## Proteome of piglet jejunum after monolaurin feeding, porcine epidemic diarrhea virus infection, or both

Suckling piglets, entering the study at seven days of age, were given monolaurin (the glycerol monoester of lauric acid, a food-grade compound with membrane-disrupting antimicrobial activity) or milk replacer alone by mouth for seven days. Half of each group was orally challenged with porcine epidemic diarrhea virus (PEDV) partway through dosing, and jejunum was collected three days after challenge. PEDV is a coronavirus that infects and kills absorptive enterocytes on the small-intestinal villi, causing villus atrophy and malabsorptive diarrhea.

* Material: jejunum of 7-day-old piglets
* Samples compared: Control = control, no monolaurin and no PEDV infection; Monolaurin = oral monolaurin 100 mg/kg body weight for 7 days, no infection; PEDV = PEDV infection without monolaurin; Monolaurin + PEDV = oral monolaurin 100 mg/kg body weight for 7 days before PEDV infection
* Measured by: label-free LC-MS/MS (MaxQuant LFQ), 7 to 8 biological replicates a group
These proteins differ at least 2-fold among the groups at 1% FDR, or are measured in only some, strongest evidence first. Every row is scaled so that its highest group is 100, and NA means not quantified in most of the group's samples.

Lactase/phlorizin hydrolase (LOC100625897): Control = 100, Monolaurin = 49, PEDV = 2, Monolaurin + PEDV = 2; D-amino-acid oxidase (DAO): Control = 100, Monolaurin = 59, PEDV = 6, Monolaurin + PEDV = 6; Fructose-bisphosphate aldolase (ALDOB): Control = 100, Monolaurin = 75, PEDV = 7, Monolaurin + PEDV = 7; Fatty acid-binding protein, intestinal (FABP2): Control = 65, Monolaurin = 100, PEDV = 6, Monolaurin + PEDV = 4; long-chain-fatty-acid--CoA ligase (ACSL3): Control = 100, Monolaurin = 100, PEDV = 7, Monolaurin + PEDV = 7; long-chain-fatty-acid--CoA ligase (SLC27A4): Control = 100, Monolaurin = 42, PEDV = 10, Monolaurin + PEDV = 8; Microsomal triglyceride transfer protein large subunit (MTTP): Control = 100, Monolaurin = 95, PEDV = 14, Monolaurin + PEDV = 13; Fatty acid-binding protein, liver (FABP1): Control = 100, Monolaurin = 55, PEDV = 5, Monolaurin + PEDV = 5; Sucrase-isomaltase (SI): Control = 100, Monolaurin = 41, PEDV = 8, Monolaurin + PEDV = 11; Fructose-1,6-bisphosphatase 1 (FBP1): Control = 100, Monolaurin = 67, PEDV = 18, Monolaurin + PEDV = 17; Diamine oxidase [copper-containing] (AOC1): Control = 100, Monolaurin = 75, PEDV = 14, Monolaurin + PEDV = 17; Receptor expression-enhancing protein 6 (REEP6): Control = 100, Monolaurin = 68, PEDV = 11, Monolaurin + PEDV = 9; Retinol-binding protein 2 (RBP2): Control = 64, Monolaurin = 100, PEDV = 13, Monolaurin + PEDV = 10; Glutamyl aminopeptidase (ENPEP): Control = 100, Monolaurin = 58, PEDV = 19, Monolaurin + PEDV = 18; Triokinase/FMN cyclase (TKFC): Control = 100, Monolaurin = 85, PEDV = 22, Monolaurin + PEDV = 27.
Plasminogen activator inhibitor 1 RNA-binding protein isoform 1 (SERBP1): Control = 13, Monolaurin = 17, PEDV = 100, Monolaurin + PEDV = 100; Prothymosin alpha (PTMAPE=1SV=1): Control = 11, Monolaurin = 9, PEDV = 83, Monolaurin + PEDV = 100; Villin-1 (VIL1): Control = 100, Monolaurin = 84, PEDV = 34, Monolaurin + PEDV = 30; 1,5-anhydro-D-fructose reductase (AKR1E2): Control = 100, Monolaurin = 55, PEDV = 20, Monolaurin + PEDV = 22; Carboxylic ester hydrolase (CES3): Control = 100, Monolaurin = 86, PEDV = NA, Monolaurin + PEDV = 17; Ornithine aminotransferase (OAT): Control = 100, Monolaurin = 99, PEDV = 27, Monolaurin + PEDV = 32; Peroxisomal bifunctional enzyme (EHHADH): Control = 100, Monolaurin = 76, PEDV = 21, Monolaurin + PEDV = 21; L-lactate dehydrogenase A chain (LDHA): Control = 100, Monolaurin = 90, PEDV = 35, Monolaurin + PEDV = 37; Perilipin-3 (PLIN3): Control = 100, Monolaurin = 81, PEDV = 30, Monolaurin + PEDV = 28; nucleoside diphosphate phosphatase (ENTPD5): Control = 100, Monolaurin = 60, PEDV = 28, Monolaurin + PEDV = 17; Xaa-Pro dipeptidase (PEPD): Control = 100, Monolaurin = 64, PEDV = 28, Monolaurin + PEDV = 27; Phosphoglucomutase-1 (PGM1): Control = 100, Monolaurin = 96, PEDV = 31, Monolaurin + PEDV = 37; ATP-binding cassette sub-family D member 3 (ABCD3): Control = 100, Monolaurin = 93, PEDV = 27, Monolaurin + PEDV = 27; Carboxylic ester hydrolase (CES1): Control = 100, Monolaurin = 58, PEDV = 14, Monolaurin + PEDV = 15; Succinate-semialdehyde dehydrogenase (ALDH5A1): Control = 100, Monolaurin = 50, PEDV = 24, Monolaurin + PEDV = 26.
Xaa-Pro aminopeptidase 1 (XPNPEP1): Control = 100, Monolaurin = 84, PEDV = 44, Monolaurin + PEDV = 41; Asparagine synthetase [glutamine-hydrolyzing] (ASNS): Control = 21, Monolaurin = 26, PEDV = 100, Monolaurin + PEDV = 92; Long-chain-fatty-acid--CoA ligase (ACSL5): Control = 100, Monolaurin = 94, PEDV = 30, Monolaurin + PEDV = 35; Glutathione S-transferase kappa (GSTK1): Control = 100, Monolaurin = 64, PEDV = 29, Monolaurin + PEDV = 34; Phosphoenolpyruvate carboxykinase [GTP], mitochondrial (PCK2): Control = 100, Monolaurin = 79, PEDV = 38, Monolaurin + PEDV = 29; Protein S100-G (S100G): Control = 96, Monolaurin = 100, PEDV = 13, Monolaurin + PEDV = 19; Dehydrogenase/reductase SDR family member 6 (BDH2): Control = 100, Monolaurin = 87, PEDV = 33, Monolaurin + PEDV = 27; Serpin domain-containing protein (LOC100156325): Control = 11, Monolaurin = 19, PEDV = 100, Monolaurin + PEDV = 37; Argininosuccinate synthase (ASS1): Control = 100, Monolaurin = 43, PEDV = 18, Monolaurin + PEDV = 26; Caspase-3 (CASP3): Control = 100, Monolaurin = 82, PEDV = 38, Monolaurin + PEDV = 31; Acyl-coenzyme A oxidase (ACOX1): Control = 100, Monolaurin = 65, PEDV = 29, Monolaurin + PEDV = 34; Keratin, type I cytoskeletal 20 (KRT20): Control = 100, Monolaurin = 64, PEDV = 36, Monolaurin + PEDV = 36; Na(+)/H(+) exchange regulatory cofactor NHE-RF (NHERF1): Control = 100, Monolaurin = 86, PEDV = 29, Monolaurin + PEDV = 32; Epoxide hydrolase 1 (EPHX1): Control = 67, Monolaurin = 100, PEDV = 15, Monolaurin + PEDV = 16; Unconventional myosin-Ia (MYO1A): Control = 100, Monolaurin = 78, PEDV = 48, Monolaurin + PEDV = 34.
Isocitrate dehydrogenase [NADP] (IDH1): Control = 100, Monolaurin = 83, PEDV = 43, Monolaurin + PEDV = 39; Cytochrome b5 (CYB5A): Control = 100, Monolaurin = 84, PEDV = 29, Monolaurin + PEDV = 31; Long-chain specific acyl-CoA dehydrogenase, mitochondrial (ACADL): Control = 100, Monolaurin = 75, PEDV = 33, Monolaurin + PEDV = 32; 55 kDa erythrocyte membrane protein (MPP1): Control = 100, Monolaurin = 71, PEDV = 40, Monolaurin + PEDV = 36; Glyoxylate reductase/hydroxypyruvate reductase (GRHPR): Control = 100, Monolaurin = 39, PEDV = 24, Monolaurin + PEDV = 25; 3'(2'),5'-bisphosphate nucleotidase 1 (BPNT1): Control = 100, Monolaurin = 84, PEDV = 37, Monolaurin + PEDV = 39; Aminopeptidase N (ANPEP): Control = 100, Monolaurin = 88, PEDV = 40, Monolaurin + PEDV = 34; Lysozyme C-1 (LYZPE=3SV=1): Control = 9, Monolaurin = 11, PEDV = 100, Monolaurin + PEDV = 99; Calcium-activated chloride channel regulator 1 (CLCA4): Control = 100, Monolaurin = 66, PEDV = 21, Monolaurin + PEDV = 22; Gasdermin B (GSDMB): Control = 100, Monolaurin = 83, PEDV = 35, Monolaurin + PEDV = 37; Ornithine transcarbamylase, mitochondrial (OTC): Control = 100, Monolaurin = 67, PEDV = 31, Monolaurin + PEDV = 30; Sterol carrier protein 2 (PODN): Control = 100, Monolaurin = 78, PEDV = 32, Monolaurin + PEDV = 31; Apolipoprotein A-IV (APOA4): Control = 78, Monolaurin = 100, PEDV = 26, Monolaurin + PEDV = 36; Glycerol-3-phosphate dehydrogenase [NAD(+)] (GPD1): Control = 100, Monolaurin = 53, PEDV = NA, Monolaurin + PEDV = 17; Aflatoxin B1 aldehyde reductase member 4 (AKR7A2): Control = 100, Monolaurin = 50, PEDV = 29, Monolaurin + PEDV = 25.
Inter-alpha-trypsin inhibitor heavy chain 4 (ITIH4): Control = 17, Monolaurin = 13, PEDV = 100, Monolaurin + PEDV = 84; UMP-CMP kinase (CMPK1): Control = 88, Monolaurin = 100, PEDV = 46, Monolaurin + PEDV = 44; Cytosolic non-specific dipeptidase (CNDP2): Control = 100, Monolaurin = 87, PEDV = 48, Monolaurin + PEDV = 46; Glutathione S-transferase (LOC780435PE=3SV=1): Control = 100, Monolaurin = 95, PEDV = 41, Monolaurin + PEDV = 31; Trifunctional enzyme subunit beta, mitochondrial (HADHB): Control = 100, Monolaurin = 91, PEDV = 47, Monolaurin + PEDV = 50; Calumenin (CALU): Control = 37, Monolaurin = 38, PEDV = 84, Monolaurin + PEDV = 100; Very long-chain specific acyl-CoA dehydrogenase, mitochondrial (ACADVL): Control = 100, Monolaurin = 91, PEDV = 52, Monolaurin + PEDV = 39; Amine oxidase [flavin-containing] B (MAOB): Control = 100, Monolaurin = 59, PEDV = 33, Monolaurin + PEDV = 32; Delta-1-pyrroline-5-carboxylate synthase (ALDH18A1): Control = 100, Monolaurin = 100, PEDV = 45, Monolaurin + PEDV = 43; Lambda-crystallin homolog (CRYL1): Control = 100, Monolaurin = 65, PEDV = 35, Monolaurin + PEDV = 32; Olfactomedin 4 (OLFM4): Control = 16, Monolaurin = 17, PEDV = 100, Monolaurin + PEDV = 49; Fibrinogen alpha chain (FGA): Control = 32, Monolaurin = 38, PEDV = 87, Monolaurin + PEDV = 100; All-trans-retinol 13,14-reductase (RETSAT): Control = 100, Monolaurin = 72, PEDV = 32, Monolaurin + PEDV = 31; Liver carboxylesterase (LOC110255234PE=1SV=1): Control = 100, Monolaurin = 56, PEDV = 39, Monolaurin + PEDV = 21; Glyoxylate reductase/hydroxypyruvate reductase (LOC100157017): Control = 100, Monolaurin = 56, PEDV = 27, Monolaurin + PEDV = 44.
Heat shock protein 105 kDa (HSPH1): Control = 49, Monolaurin = 61, PEDV = 100, Monolaurin + PEDV = 95; Catalase (CAT): Control = 100, Monolaurin = 89, PEDV = 47, Monolaurin + PEDV = 48; 4-aminobutyrate aminotransferase, mitochondrial (ABAT): Control = 100, Monolaurin = 89, PEDV = 46, Monolaurin + PEDV = 47; Methylmalonate-semialdehyde/malonate-semialdehyde dehydrogenase [acylating], mitochondrial (ALDH6A1): Control = 100, Monolaurin = 83, PEDV = 57, Monolaurin + PEDV = 50; Estradiol 17-beta-dehydrogenase 11 (HSD17B11): Control = 100, Monolaurin = 54, PEDV = 36, Monolaurin + PEDV = 36; Solute carrier family 12 member 2 (SLC12A2): Control = 37, Monolaurin = 43, PEDV = 100, Monolaurin + PEDV = 77; Creatine kinase U-type, mitochondrial (CKMT1): Control = 100, Monolaurin = 84, PEDV = 53, Monolaurin + PEDV = 48; Nicotinate phosphoribosyltransferase (NAPRT1): Control = 100, Monolaurin = 92, PEDV = 45, Monolaurin + PEDV = 43; Uncharacterized protein (LOC110262116): Control = 100, Monolaurin = 90, PEDV = 45, Monolaurin + PEDV = 36; Trifunctional enzyme subunit alpha, mitochondrial (HADHA): Control = 100, Monolaurin = 91, PEDV = 46, Monolaurin + PEDV = 49; Interferon-induced GTP-binding protein Mx2 (MX2): Control = 34, Monolaurin = 36, PEDV = 100, Monolaurin + PEDV = 53; Elongation factor 1-delta (EEF1D): Control = 50, Monolaurin = 45, PEDV = 91, Monolaurin + PEDV = 100; Scinderin (SCIN): Control = 100, Monolaurin = 64, PEDV = 48, Monolaurin + PEDV = 41; Acyl-coenzyme A thioesterase 11 (ACOT11): Control = 100, Monolaurin = 66, PEDV = 37, Monolaurin + PEDV = 47; A-kinase anchoring protein 12 (AKAP12): Control = 43, Monolaurin = 41, PEDV = 90, Monolaurin + PEDV = 100.
Isoaspartyl peptidase/L-asparaginase (ASRGL1): Control = 100, Monolaurin = 56, PEDV = 43, Monolaurin + PEDV = 43; Fumarylacetoacetase-like C-terminal domain-containing protein (FAHD2A): Control = 100, Monolaurin = 59, PEDV = 30, Monolaurin + PEDV = 31; O-acyltransferase (SOAT2): Control = 80, Monolaurin = 100, PEDV = 39, Monolaurin + PEDV = 39; Hydroxyacyl-coenzyme A dehydrogenase, mitochondrial (HADH): Control = 100, Monolaurin = 78, PEDV = 46, Monolaurin + PEDV = 43; Dehydrogenase/reductase SDR family member 11 (DHRS11): Control = 100, Monolaurin = 83, PEDV = 55, Monolaurin + PEDV = 44; Scavenger receptor cysteine-rich domain-containing protein DMBT1 (DMBT1): Control = 34, Monolaurin = 42, PEDV = 100, Monolaurin + PEDV = 76; Small ubiquitin-related modifier 2 (SUMO2/SUMO4): Control = 51, Monolaurin = 44, PEDV = 100, Monolaurin + PEDV = 98; Argininosuccinate lyase (ASL): Control = 100, Monolaurin = NA, PEDV = 31, Monolaurin + PEDV = NA; Cell cycle associated protein 1 (CAPRIN1): Control = 43, Monolaurin = 43, PEDV = 90, Monolaurin + PEDV = 100; Cytosol aminopeptidase (LAP3): Control = 100, Monolaurin = 76, PEDV = 42, Monolaurin + PEDV = 43; Probable ATP-dependent RNA helicase DDX5 (DDX5): Control = 44, Monolaurin = 43, PEDV = 100, Monolaurin + PEDV = 76; Sodium/glucose cotransporter 1 (SLC5A1): Control = 100, Monolaurin = 60, PEDV = 36, Monolaurin + PEDV = NA; Fatty-acid amide hydrolase 1 (FAAH): Control = 100, Monolaurin = 83, PEDV = 41, Monolaurin + PEDV = NA; Unconventional myosin-Id (MYO1D): Control = 100, Monolaurin = 78, PEDV = 48, Monolaurin + PEDV = 47; Caldesmon 1 (CALD1): Control = 48, Monolaurin = 48, PEDV = 85, Monolaurin + PEDV = 100.
Cell surface A33 antigen (GPA33): Control = 100, Monolaurin = 90, PEDV = 61, Monolaurin + PEDV = 38; Purine nucleoside phosphorylase (PNP): Control = 47, Monolaurin = 46, PEDV = 100, Monolaurin + PEDV = 73; G3BP stress granule assembly factor 1 (G3BP1): Control = 33, Monolaurin = 51, PEDV = 92, Monolaurin + PEDV = 100; hexokinase (HKDC1): Control = 100, Monolaurin = 70, PEDV = 52, Monolaurin + PEDV = 48; 3'-phosphoadenosine 5'-phosphosulfate synthase 2 (PAPSS2): Control = 100, Monolaurin = 90, PEDV = 51, Monolaurin + PEDV = 46; Aspartate aminotransferase, cytoplasmic (GOT1): Control = 100, Monolaurin = 66, PEDV = 48, Monolaurin + PEDV = 49; Amine oxidase [flavin-containing] A (MAOA): Control = 100, Monolaurin = 50, PEDV = 39, Monolaurin + PEDV = 42; Sorbitol dehydrogenase (SORD): Control = 100, Monolaurin = 72, PEDV = 43, Monolaurin + PEDV = 43; Stathmin (STMN1): Control = 40, Monolaurin = 63, PEDV = 89, Monolaurin + PEDV = 100; Poly [ADP-ribose] polymerase (PARP3): Control = 100, Monolaurin = 76, PEDV = 45, Monolaurin + PEDV = 55; Serotransferrin (TF): Control = 46, Monolaurin = 54, PEDV = 100, Monolaurin + PEDV = 78; Dehydrogenase/reductase 1 (DHRS1): Control = 100, Monolaurin = 82, PEDV = 62, Monolaurin + PEDV = 44; Acid sphingomyelinase-like phosphodiesterase (SMPDL3B): Control = 100, Monolaurin = 37, PEDV = 43, Monolaurin + PEDV = 47; Small ribosomal subunit protein eS10 (RPS10): Control = 45, Monolaurin = 39, PEDV = 100, Monolaurin + PEDV = 96; Galactokinase (GALK1): Control = 100, Monolaurin = 70, PEDV = 54, Monolaurin + PEDV = 42.
Apolipoprotein A-I (APOA1): Control = 87, Monolaurin = 100, PEDV = 49, Monolaurin + PEDV = 57; Hydroxymethylglutaryl-CoA synthase (HMGCS1): Control = 46, Monolaurin = 59, PEDV = 100, Monolaurin + PEDV = 91; NAD(P) transhydrogenase, mitochondrial (NNT): Control = 100, Monolaurin = 60, PEDV = 42, Monolaurin + PEDV = 43; Alpha-2-HS-glycoprotein (AHSG): Control = 49, Monolaurin = 48, PEDV = 100, Monolaurin + PEDV = 84; Small COPII coat GTPase SAR1B (SAR1B): Control = 100, Monolaurin = 91, PEDV = 61, Monolaurin + PEDV = 47; Nucleophosmin (NPM1): Control = 61, Monolaurin = 50, PEDV = 100, Monolaurin + PEDV = 86; Meprin A subunit (MEP1B): Control = 100, Monolaurin = 47, PEDV = NA, Monolaurin + PEDV = NA; Epidermal growth factor receptor kinase substrate 8-like protein 2 (EPS8L2): Control = 100, Monolaurin = 73, PEDV = 56, Monolaurin + PEDV = 48.

Proteins of mature absorptive enterocytes, including lactase, sucrase-isomaltase, aldolase B, the liver and intestinal fatty acid-binding proteins, microsomal triglyceride transfer protein and villin, are highest in the uninfected groups and far lower in both infected groups. Prothymosin alpha, SERBP1, HMGCS1 and DMBT1 instead rise with infection. Much of this pattern likely reflects a change in the tissue's cell makeup, with loss of villus enterocytes and a shift toward regenerating crypt-type epithelium, rather than regulation within a fixed cell population.